Lipid mediators in serum of male and female C57BL/6J mice after one hour or one week of cold exposure

Serum oxylipins were profiled by targeted LC-MS/MS in C57BL/6J mice under two designs. In the first, males were kept at 5C or at standard 22C housing for one hour. In the second, males and females were kept at 5C or at thermoneutral 30C for one week. The study asks which lipids adipose tissue releases during cold-driven thermogenesis, with a focus on 12-lipoxygenase, which oxidises arachidonic and eicosapentaenoic acid to 12-HETE and 12-HEPE.

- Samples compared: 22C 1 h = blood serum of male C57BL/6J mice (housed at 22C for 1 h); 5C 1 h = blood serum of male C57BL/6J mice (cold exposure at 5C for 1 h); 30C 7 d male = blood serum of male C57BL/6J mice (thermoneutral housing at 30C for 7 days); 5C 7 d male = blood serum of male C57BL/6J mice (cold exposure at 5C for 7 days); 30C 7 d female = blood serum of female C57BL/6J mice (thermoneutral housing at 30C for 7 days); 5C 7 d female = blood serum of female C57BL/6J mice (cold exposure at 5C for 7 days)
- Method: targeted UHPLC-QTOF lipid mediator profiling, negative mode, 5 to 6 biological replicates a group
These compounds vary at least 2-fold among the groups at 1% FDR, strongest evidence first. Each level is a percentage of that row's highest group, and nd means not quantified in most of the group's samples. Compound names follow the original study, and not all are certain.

- 8-HEPE  22C 1 h = 21, 5C 1 h = 23, 30C 7 d male = 70, 5C 7 d male = 18, 30C 7 d female = 100, 5C 7 d female = 90
- 11-HEPE  22C 1 h = 19, 5C 1 h = 31, 30C 7 d male = 61, 5C 7 d male = 62, 30C 7 d female = 98, 5C 7 d female = 100
- 11,12-DiHETrE  22C 1 h = 40, 5C 1 h = 87, 30C 7 d male = 17, 5C 7 d male = 100, 30C 7 d female = 33, 5C 7 d female = 42
- 5,6-DiHETrE  22C 1 h = 23, 5C 1 h = 28, 30C 7 d male = 53, 5C 7 d male = 36, 30C 7 d female = 100, 5C 7 d female = 48
- 16-HETE  22C 1 h = 20, 5C 1 h = 61, 30C 7 d male = 15, 5C 7 d male = 100, 30C 7 d female = 36, 5C 7 d female = 39
- 5-HETE  22C 1 h = 31, 5C 1 h = 32, 30C 7 d male = 56, 5C 7 d male = 31, 30C 7 d female = 100, 5C 7 d female = 48
- 12-HEPE  22C 1 h = 15, 5C 1 h = 48, 30C 7 d male = 15, 5C 7 d male = 100, 30C 7 d female = 10, 5C 7 d female = 28
- 4-HDHA  22C 1 h = 27, 5C 1 h = 27, 30C 7 d male = 44, 5C 7 d male = 44, 30C 7 d female = 100, 5C 7 d female = 63
- 5-HEPE  22C 1 h = 34, 5C 1 h = 52, 30C 7 d male = 74, 5C 7 d male = 41, 30C 7 d female = 100, 5C 7 d female = 83
- 9-HEPE  22C 1 h = 18, 5C 1 h = 39, 30C 7 d male = 44, 5C 7 d male = 100, 30C 7 d female = 51, 5C 7 d female = 47
- 18-HEPE  22C 1 h = 22, 5C 1 h = 44, 30C 7 d male = 54, 5C 7 d male = 33, 30C 7 d female = 100, 5C 7 d female = 60
- 14,15-DiHETrE  22C 1 h = 49, 5C 1 h = 76, 30C 7 d male = 27, 5C 7 d male = 100, 30C 7 d female = 47, 5C 7 d female = 52
- 12-HETE  22C 1 h = 21, 5C 1 h = 55, 30C 7 d male = 20, 5C 7 d male = 100, 30C 7 d female = 20, 5C 7 d female = 42
- 15-OxoETE  22C 1 h = 32, 5C 1 h = 37, 30C 7 d male = 33, 5C 7 d male = 53, 30C 7 d female = 100, 5C 7 d female = 37
- 8,9-DiHETrE  22C 1 h = 39, 5C 1 h = 50, 30C 7 d male = 88, 5C 7 d male = 61, 30C 7 d female = 100, 5C 7 d female = 59
- 9,10-DiHOME  22C 1 h = 60, 5C 1 h = 100, 30C 7 d male = 43, 5C 7 d male = 93, 30C 7 d female = 63, 5C 7 d female = 82
- 14(15)-EpETE  22C 1 h = 48, 5C 1 h = 60, 30C 7 d male = 56, 5C 7 d male = 50, 30C 7 d female = 100, 5C 7 d female = 98

12-HETE and 12-HEPE are highest in males after a week of cold, about five- and sevenfold above thermoneutral males, and already raised after one hour of cold. The diols 11,12- and 14,15-DiHETrE show a similar male pattern; these are soluble epoxide hydrolase products of epoxyeicosatrienoic acids. Serum was left to clot for 30 minutes, and platelet 12-lipoxygenase makes 12-HETE during clotting, so part of this signal may arise ex vivo. Several EPA-derived HEPEs and 5-HETE peak instead in thermoneutral females.